== Ixodes ricinus nymph midgut proteome from unfed through blood feeding to four weeks after detachment (rows 1–101 of 607) ==

Midguts were dissected from field-collected Ixodes ricinus nymphs at five points in the feeding cycle: unfed, after two days of feeding, fully fed, and fourteen days and four weeks after dropping off the host. The tick midgut stores the blood meal and digests it slowly inside epithelial cells, mainly with lysosomal cathepsins, while the nymph prepares to moult. The midgut is also the first tissue that tick-borne pathogens encounter.

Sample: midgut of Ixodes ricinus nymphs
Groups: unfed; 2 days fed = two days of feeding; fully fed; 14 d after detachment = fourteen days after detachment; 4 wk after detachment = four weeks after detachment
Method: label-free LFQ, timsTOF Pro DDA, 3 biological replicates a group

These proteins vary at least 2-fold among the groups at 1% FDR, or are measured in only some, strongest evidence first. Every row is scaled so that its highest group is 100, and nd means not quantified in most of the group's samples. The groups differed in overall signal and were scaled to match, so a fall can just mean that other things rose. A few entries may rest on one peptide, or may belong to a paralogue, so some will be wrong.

putative ribosomal protein l8 SAMPLES: mean_LFQ_UF_n-22, mean_LFQ_2D_n-24, mean_LFQ_FF_n-20, mean_LFQ_14AD_n-16, mean_LFQ_4wAD_n-17 (Irseq_1021504): unfed = 53, 2 days fed = 100, fully fed = 13, 14 d after detachment = <1, 4 wk after detachment = 1; Putative glutathione s-transferase (V5HWH3): unfed = nd, 2 days fed = 1, fully fed = 36, 14 d after detachment = 62, 4 wk after detachment = 100; Putative sulfotransferase (V5IJN6): unfed = 2, 2 days fed = nd, fully fed = 49, 14 d after detachment = 100, 4 wk after detachment = 84; putative mucin - signalP detected SAMPLES: mean_LFQ_2D_n-25, mean_LFQ_FF_n-24, mean_LFQ_14AD_n-18 (seqSigP-949932): unfed = nd, 2 days fed = 100, fully fed = 56, 14 d after detachment = 1, 4 wk after detachment = nd; Putative catalytically inactive chitinase-like lectin (A0A147BL00): unfed = nd, 2 days fed = nd, fully fed = <1, 14 d after detachment = 100, 4 wk after detachment = 73; putative heat shock 70 kda protein ixodes ricinus SAMPLES: mean_LFQ_UF_n-22, mean_LFQ_2D_n-22, mean_LFQ_FF_n-21, mean_LFQ_14AD_n-18, mean_LFQ_4wAD_n-17 (Irseq_1241656): unfed = 80, 2 days fed = 100, fully fed = 36, 14 d after detachment = 6, 4 wk after detachment = 2; Putative lipid storage (V5HHZ2): unfed = 3, 2 days fed = 1, fully fed = 54, 14 d after detachment = 69, 4 wk after detachment = 100; putative transaldolase SAMPLES: mean_LFQ_UF_n-16, mean_LFQ_FF_n-21, mean_LFQ_14AD_n-21, mean_LFQ_4wAD_n-22 (Irseq_937782): unfed = 3, 2 days fed = nd, fully fed = 53, 14 d after detachment = 99, 4 wk after detachment = 100; Putative peritrophic membrane chitin binding protein (V5IES6): unfed = 9, 2 days fed = 100, fully fed = 40, 14 d after detachment = 3, 4 wk after detachment = nd; putative cytotoxin - signalP detected SAMPLES: mean_LFQ_UF_n-23, mean_LFQ_2D_n-19, mean_LFQ_FF_n-19, mean_LFQ_14AD_n-23, mean_LFQ_4wAD_n-22 (seqSigP-636763): unfed = 100, 2 days fed = 5, fully fed = 5, 14 d after detachment = 99, 4 wk after detachment = 78; putative sulfotransferase (JAP70258.1): unfed = nd, 2 days fed = nd, fully fed = 2, 14 d after detachment = 73, 4 wk after detachment = 100; Putative muscle lim protein isoform a isoform (A0A0K8R6Q5): unfed = 90, 2 days fed = 100, fully fed = 35, 14 d after detachment = 2, 4 wk after detachment = nd; putative cathepsin d2 - signalP detected SAMPLES: mean_LFQ_FF_n-17, mean_LFQ_14AD_n-19, mean_LFQ_4wAD_n-21 (seqSigP-1042634): unfed = nd, 2 days fed = nd, fully fed = 3, 14 d after detachment = 20, 4 wk after detachment = 100; 10 kDa heat shock protein, mitochondrial (V5HMV9): unfed = 59, 2 days fed = 100, fully fed = 21, 14 d after detachment = 3, 4 wk after detachment = nd; putative sulfotransferase (JAP71123.1): unfed = 36, 2 days fed = 26, fully fed = 3, 14 d after detachment = 100, 4 wk after detachment = 99; putative cytochrome c oxidase subunit va, partial (JAP73935.1): unfed = 58, 2 days fed = 100, fully fed = 26, 14 d after detachment = 7, 4 wk after detachment = 4; Putative nidogen (V5ICX2): unfed = 100, 2 days fed = 20, fully fed = 23, 14 d after detachment = 5, 4 wk after detachment = 4; Putative metalloexopeptidase (A0A0K8R3X9): unfed = 5, 2 days fed = 7, fully fed = 53, 14 d after detachment = 97, 4 wk after detachment = 100; putative cytotoxin SAMPLES: mean_LFQ_2D_n-19, mean_LFQ_FF_n-21, mean_LFQ_14AD_n-23, mean_LFQ_4wAD_n-23 (Irseq_951869): unfed = nd, 2 days fed = 5, fully fed = 21, 14 d after detachment = 100, 4 wk after detachment = 72; Sodium/potassium-transporting ATPase subunit alpha (A0A147BVM6): unfed = 100, 2 days fed = 21, fully fed = 72, 14 d after detachment = 12, 4 wk after detachment = 6; putative peritrophic membrane chitin binding protein (JAP70493.1): unfed = nd, 2 days fed = 100, fully fed = 98, 14 d after detachment = 31, 4 wk after detachment = 5; putative atp synthase subunit d ixodes ricinus SAMPLES: mean_LFQ_UF_n-23, mean_LFQ_2D_n-23, mean_LFQ_FF_n-21, mean_LFQ_14AD_n-19, mean_LFQ_4wAD_n-19 (Irseq_948913): unfed = 75, 2 days fed = 100, fully fed = 14, 14 d after detachment = 5, 4 wk after detachment = 8; putative aldh family 1and 2 SAMPLES: mean_LFQ_UF_n-23, mean_LFQ_2D_n-23, mean_LFQ_FF_n-26, mean_LFQ_14AD_n-26, mean_LFQ_4wAD_n-26 (Irseq_1039410): unfed = 15, 2 days fed = 9, fully fed = 53, 14 d after detachment = 99, 4 wk after detachment = 100; Putative formyltetrahydrofolate dehydrogenase (A0A147BL70): unfed = 13, 2 days fed = 6, fully fed = 35, 14 d after detachment = 89, 4 wk after detachment = 100.
putative catalase pediculus us corporis catalase SAMPLES: mean_LFQ_UF_n-24, mean_LFQ_2D_n-22, mean_LFQ_FF_n-24, mean_LFQ_14AD_n-25, mean_LFQ_4wAD_n-25 (Irseq_1028733): unfed = 46, 2 days fed = 7, fully fed = 39, 14 d after detachment = 86, 4 wk after detachment = 100; Uncharacterized protein (A0A0K8RQW7): unfed = 100, 2 days fed = 2, fully fed = 1, 14 d after detachment = nd, 4 wk after detachment = nd; Putative farnesoic acid o-methyltransferase (V5HSI0): unfed = 2, 2 days fed = 7, fully fed = 4, 14 d after detachment = 100, 4 wk after detachment = 34; Histone H2B (V5I1T0): unfed = 100, 2 days fed = 38, fully fed = 17, 14 d after detachment = 4, 4 wk after detachment = 1; ATP-citrate synthase (V5I497): unfed = 4, 2 days fed = 84, fully fed = 100, 14 d after detachment = 15, 4 wk after detachment = 23; tRNA selenocysteine 1-associated protein 1 (A0A0K8RM58): unfed = 100, 2 days fed = 1, fully fed = nd, 14 d after detachment = 8, 4 wk after detachment = 4; putative glutathione s-transferase (JAP73890.1): unfed = nd, 2 days fed = 6, fully fed = 21, 14 d after detachment = 100, 4 wk after detachment = 87; Putative sorting nexin isoform 1 protein (V5HUE2): unfed = 9, 2 days fed = 64, fully fed = 100, 14 d after detachment = 72, 4 wk after detachment = 39; putative catalytically inactive chitinase-like lectin, partial (JAP73665.1): unfed = nd, 2 days fed = nd, fully fed = 5, 14 d after detachment = 100, 4 wk after detachment = 45; Putative cytochrome c (A0A0K8RCH0): unfed = 40, 2 days fed = 100, fully fed = 7, 14 d after detachment = nd, 4 wk after detachment = nd; Putative saposin (A0A6B0VEP9): unfed = nd, 2 days fed = 5, fully fed = 36, 14 d after detachment = 100, 4 wk after detachment = 57; putative aldehyde dehydrogenase (JAP71637.1): unfed = nd, 2 days fed = 6, fully fed = 100, 14 d after detachment = 94, 4 wk after detachment = 53; putative vitellogenin-1 - signalP detected SAMPLES: mean_LFQ_UF_n-19, mean_LFQ_FF_n-21, mean_LFQ_14AD_n-22, mean_LFQ_4wAD_n-23 (seqSigP-1056692): unfed = 8, 2 days fed = nd, fully fed = 21, 14 d after detachment = 51, 4 wk after detachment = 100; putative 60 kda heat shock protein mitochondrial, partial (JAP68999.1): unfed = 55, 2 days fed = 100, fully fed = 42, 14 d after detachment = 19, 4 wk after detachment = 9; Putative neurofilament heavy polypeptide (V5HNV8): unfed = 100, 2 days fed = 59, fully fed = 13, 14 d after detachment = 5, 4 wk after detachment = nd; putative glutathione s-transferase SAMPLES: mean_LFQ_UF_n-20, mean_LFQ_FF_n-17, mean_LFQ_14AD_n-19, mean_LFQ_4wAD_n-20 (Irseq_666776): unfed = 59, 2 days fed = nd, fully fed = 10, 14 d after detachment = 36, 4 wk after detachment = 100; putative adenylate kinase (JAP72904.1): unfed = 18, 2 days fed = 100, fully fed = 21, 14 d after detachment = 13, 4 wk after detachment = 6; 40S ribosomal protein S20 (A0A0K8RBF2): unfed = 95, 2 days fed = 100, fully fed = 25, 14 d after detachment = 7, 4 wk after detachment = 8; seqSigP-1195618: unfed = 10, 2 days fed = 64, fully fed = 85, 14 d after detachment = 83, 4 wk after detachment = 100; putative cysteine proteinase - signalP detected SAMPLES: mean_LFQ_UF_n-20, mean_LFQ_2D_n-16, mean_LFQ_FF_n-20, mean_LFQ_14AD_n-16, mean_LFQ_4wAD_n-18 (seqSigP-862953): unfed = 100, 2 days fed = 5, fully fed = 52, 14 d after detachment = 12, 4 wk after detachment = 22; Clathrin heavy chain (V5GY25): unfed = 7, 2 days fed = 10, fully fed = 100, 14 d after detachment = 35, 4 wk after detachment = 39; putative ras gtpase-activating protein-binding protein 2-like isoform x3 (JAP69727.1): unfed = 40, 2 days fed = 100, fully fed = 5, 14 d after detachment = nd, 4 wk after detachment = nd; putative peritrophic membrane chitin binding protein (JAP70808.1): unfed = 8, 2 days fed = 100, fully fed = 55, 14 d after detachment = nd, 4 wk after detachment = nd; putative heparan sulfate proteoglycan 2, partial (JAB75895.1): unfed = 100, 2 days fed = 94, fully fed = 29, 14 d after detachment = 6, 4 wk after detachment = 17.
Putative heat shock protein 105 kDa (V5IFH4): unfed = 15, 2 days fed = 100, fully fed = 35, 14 d after detachment = 9, 4 wk after detachment = 8; 40S ribosomal protein S6 (A0A0K8RFJ9): unfed = 33, 2 days fed = 100, fully fed = 21, 14 d after detachment = 16, 4 wk after detachment = 11; Calreticulin (A0A0K8RN83): unfed = 10, 2 days fed = 69, fully fed = 84, 14 d after detachment = 100, 4 wk after detachment = 80; putative ribosomal protein l18a, partial (JAP70351.1): unfed = 74, 2 days fed = 100, fully fed = 29, 14 d after detachment = 16, 4 wk after detachment = 13; Putative low-density lipoprotein receptor-related protein 1b (V5H237): unfed = 94, 2 days fed = 100, fully fed = 22, 14 d after detachment = 5, 4 wk after detachment = 7; putative aminopeptidase SAMPLES: mean_LFQ_UF_n-21, mean_LFQ_2D_n-21, mean_LFQ_FF_n-22, mean_LFQ_14AD_n-23, mean_LFQ_4wAD_n-23 (Irseq_1238865): unfed = 24, 2 days fed = 15, fully fed = 44, 14 d after detachment = 85, 4 wk after detachment = 100; Putative medium-chain acyl-coa dehydrogenase (A0A0K8RJ68): unfed = 100, 2 days fed = 30, fully fed = 23, 14 d after detachment = 9, 4 wk after detachment = 9; Irseq_925079: unfed = 100, 2 days fed = 66, fully fed = 21, 14 d after detachment = 8, 4 wk after detachment = 22; Putative cell-matrix adhesion (V5GX27): unfed = 100, 2 days fed = 25, fully fed = 11, 14 d after detachment = 8, 4 wk after detachment = 22; putative calmodulin (JAP73451.1): unfed = nd, 2 days fed = 10, fully fed = 35, 14 d after detachment = 74, 4 wk after detachment = 100; putative protein 5nuc (JAP71106.1): unfed = nd, 2 days fed = 5, fully fed = 100, 14 d after detachment = nd, 4 wk after detachment = 12; Putative myosin class ii heavy chain (V5H2W8): unfed = 100, 2 days fed = 48, fully fed = 89, 14 d after detachment = 5, 4 wk after detachment = 18; putative ribosomal protein l31 (JAP73916.1): unfed = 10, 2 days fed = 100, fully fed = 6, 14 d after detachment = nd, 4 wk after detachment = nd; putative glutathione s-transferase ixodes ricinus SAMPLES: mean_LFQ_UF_n-21, mean_LFQ_2D_n-19, mean_LFQ_FF_n-21, mean_LFQ_14AD_n-22, mean_LFQ_4wAD_n-22 (Irseq_1045080): unfed = 21, 2 days fed = 11, fully fed = 43, 14 d after detachment = 68, 4 wk after detachment = 100; Iristatin (A0A3S6I186): unfed = nd, 2 days fed = nd, fully fed = 10, 14 d after detachment = 100, 4 wk after detachment = 61; Putative cathepsin l-like cysteine proteinase b (A0A0K8REA0): unfed = 61, 2 days fed = 100, fully fed = 17, 14 d after detachment = 13, 4 wk after detachment = 32; Putative salivary kunitz domain protein (A0A147BW46): unfed = 100, 2 days fed = 5, fully fed = 5, 14 d after detachment = nd, 4 wk after detachment = nd; Uncharacterized protein (A0A6B0UQY0): unfed = 100, 2 days fed = 12, fully fed = nd, 14 d after detachment = nd, 4 wk after detachment = 3; Ribonucloprotein (A0A0K8RLH7): unfed = 100, 2 days fed = 53, fully fed = 9, 14 d after detachment = nd, 4 wk after detachment = nd; Alpha-L-fucosidase (V5HEY6): unfed = nd, 2 days fed = nd, fully fed = 11, 14 d after detachment = 55, 4 wk after detachment = 100; Alkaline phosphatase (A0A090XD60): unfed = 23, 2 days fed = 100, fully fed = 12, 14 d after detachment = nd, 4 wk after detachment = nd; putative sorting nexin snx6/tfaf2 SAMPLES: mean_LFQ_UF_n-18, mean_LFQ_2D_n-21, mean_LFQ_FF_n-21, mean_LFQ_14AD_n-19, mean_LFQ_4wAD_n-19 (Irseq_811131): unfed = 14, 2 days fed = 96, fully fed = 100, 14 d after detachment = 45, 4 wk after detachment = 33; Glutathione peroxidase (V5H7J8): unfed = nd, 2 days fed = nd, fully fed = 11, 14 d after detachment = 100, 4 wk after detachment = 80; putative succinyl-coa synthetase alpha subunit (JAP73119.1): unfed = 100, 2 days fed = 76, fully fed = 36, 14 d after detachment = 16, 4 wk after detachment = 13.
Carboxylic ester hydrolase (V5GK39): unfed = nd, 2 days fed = nd, fully fed = 12, 14 d after detachment = 61, 4 wk after detachment = 100; Putative antigen b membrane protein (A0A147BMG4): unfed = 10, 2 days fed = 34, fully fed = 100, 14 d after detachment = 41, 4 wk after detachment = 22; Irseq_698538: unfed = 22, 2 days fed = 100, fully fed = 46, 14 d after detachment = 11, 4 wk after detachment = 8; putative laminin - signalP detected SAMPLES: mean_LFQ_UF_n-22, mean_LFQ_2D_n-21, mean_LFQ_FF_n-21, mean_LFQ_14AD_n-20, mean_LFQ_4wAD_n-19 (Irseq_934919): unfed = 100, 2 days fed = 25, fully fed = 28, 14 d after detachment = 14, 4 wk after detachment = 9; Putative 2-oxoglutarate dehydrogenase e1 subunit (V5I1X1): unfed = 10, 2 days fed = 40, fully fed = 100, 14 d after detachment = 18, 4 wk after detachment = 13; putative aconitase/aconitase aconitase superfamily SAMPLES: mean_LFQ_UF_n-20, mean_LFQ_2D_n-18, mean_LFQ_FF_n-20, mean_LFQ_14AD_n-20, mean_LFQ_4wAD_n-20 (Irseq_678162): unfed = 52, 2 days fed = 18, fully fed = 50, 14 d after detachment = 95, 4 wk after detachment = 100; Putative netrin axonal chemotropic factor (A0A6B0VG42): unfed = 100, 2 days fed = 27, fully fed = 48, 14 d after detachment = 13, 4 wk after detachment = 12; putative secreted protein (JAP73906.1): unfed = 100, 2 days fed = 41, fully fed = 7, 14 d after detachment = 6, 4 wk after detachment = nd; putative glycine/serine hydroxymethyltransferase, partial (JAP72804.1): unfed = 16, 2 days fed = 23, fully fed = 100, 14 d after detachment = 54, 4 wk after detachment = 83; Preprodefensin (Q7YXK5): unfed = 100, 2 days fed = 9, fully fed = nd, 14 d after detachment = nd, 4 wk after detachment = nd; Putative elongation factor 1 beta/delta chain (A0A0K8R705): unfed = 19, 2 days fed = 100, fully fed = 34, 14 d after detachment = 12, 4 wk after detachment = 11; 60S ribosomal protein L13 (A0A0K8RKW5): unfed = 30, 2 days fed = 100, fully fed = 14, 14 d after detachment = nd, 4 wk after detachment = 6; hypothetical protein (JAP70032.1): unfed = 100, 2 days fed = 61, fully fed = 10, 14 d after detachment = nd, 4 wk after detachment = nd; Phosphoenolpyruvate carboxykinase (GTP) (A0A0K8R3P5): unfed = 55, 2 days fed = 70, fully fed = 100, 14 d after detachment = 30, 4 wk after detachment = 14; Lysine ketoglutarate reductase (A0A147BX28): unfed = 8, 2 days fed = 21, fully fed = 100, 14 d after detachment = 11, 4 wk after detachment = 11; putative asparaginyl peptidase, partial (JAP72989.1): unfed = 14, 2 days fed = 71, fully fed = 91, 14 d after detachment = 100, 4 wk after detachment = 68; Putative vigilin (V5HQC5): unfed = 17, 2 days fed = 100, fully fed = 73, 14 d after detachment = 21, 4 wk after detachment = 17; Putative rna-binding protein hnrnp-m (A0A147BHT0): unfed = 77, 2 days fed = 100, fully fed = 9, 14 d after detachment = nd, 4 wk after detachment = nd; putative transketolase SAMPLES: mean_LFQ_UF_n-21, mean_LFQ_2D_n-20, mean_LFQ_FF_n-22, mean_LFQ_14AD_n-21, mean_LFQ_4wAD_n-22 (Irseq_748685): unfed = 30, 2 days fed = 13, fully fed = 53, 14 d after detachment = 49, 4 wk after detachment = 100; putative nadh-ubiquinone oxidoreductase ndufs1/75 kda subunit (JAP71830.1): unfed = 100, 2 days fed = 84, fully fed = 66, 14 d after detachment = 22, 4 wk after detachment = 9; putative neural cell adhesion molecule l1 - probable fragment SAMPLES: mean_LFQ_UF_n-22, mean_LFQ_2D_n-19 (Irseq_638533): unfed = 100, 2 days fed = 10, fully fed = nd, 14 d after detachment = nd, 4 wk after detachment = nd; Putative glutathione s-transferase mu 1 (V5GYB9): unfed = nd, 2 days fed = 12, fully fed = 59, 14 d after detachment = 100, 4 wk after detachment = 79; Putative alternative splicing factor (V5I0Y3): unfed = 75, 2 days fed = 100, fully fed = 20, 14 d after detachment = nd, 4 wk after detachment = 11; putative cytoglobin SAMPLES: mean_LFQ_FF_n-16, mean_LFQ_14AD_n-18, mean_LFQ_4wAD_n-18 (Irseq_1286278): unfed = nd, 2 days fed = nd, fully fed = 11, 14 d after detachment = 100, 4 wk after detachment = 77.
Carboxylic ester hydrolase (A0A131Y139): unfed = 20, 2 days fed = nd, fully fed = 13, 14 d after detachment = 100, 4 wk after detachment = 30; Putative myosin essential light chain ef-hand protein superfamily (A0A0K8R3E7): unfed = 11, 2 days fed = 28, fully fed = 54, 14 d after detachment = 69, 4 wk after detachment = 100; putative secreted mucin, partial (JAP73715.1): unfed = nd, 2 days fed = nd, fully fed = 13, 14 d after detachment = 72, 4 wk after detachment = 100; putative ml domain protein, partial (JAP74720.1): unfed = nd, 2 days fed = 11, fully fed = 17, 14 d after detachment = 100, 4 wk after detachment = 65; Irseq_874233: unfed = 96, 2 days fed = 100, fully fed = 17, 14 d after detachment = 24, 4 wk after detachment = 16.

Ribosomal proteins, heat shock proteins and mitochondrial respiratory subunits such as ATP synthase d and cytochrome c oxidase Va peak after two days of feeding, consistent with epithelial growth early in the meal, and peritrophic membrane chitin-binding proteins are highest while the tick is feeding. After detachment, a glutathione S-transferase, sulfotransferases, aldehyde dehydrogenase, catalase and a cathepsin D rise, in line with digestion of the stored blood and the oxidative load it brings. Fed and post-detachment midguts still hold the blood meal, so the makeup of the tissue itself shifts between stages.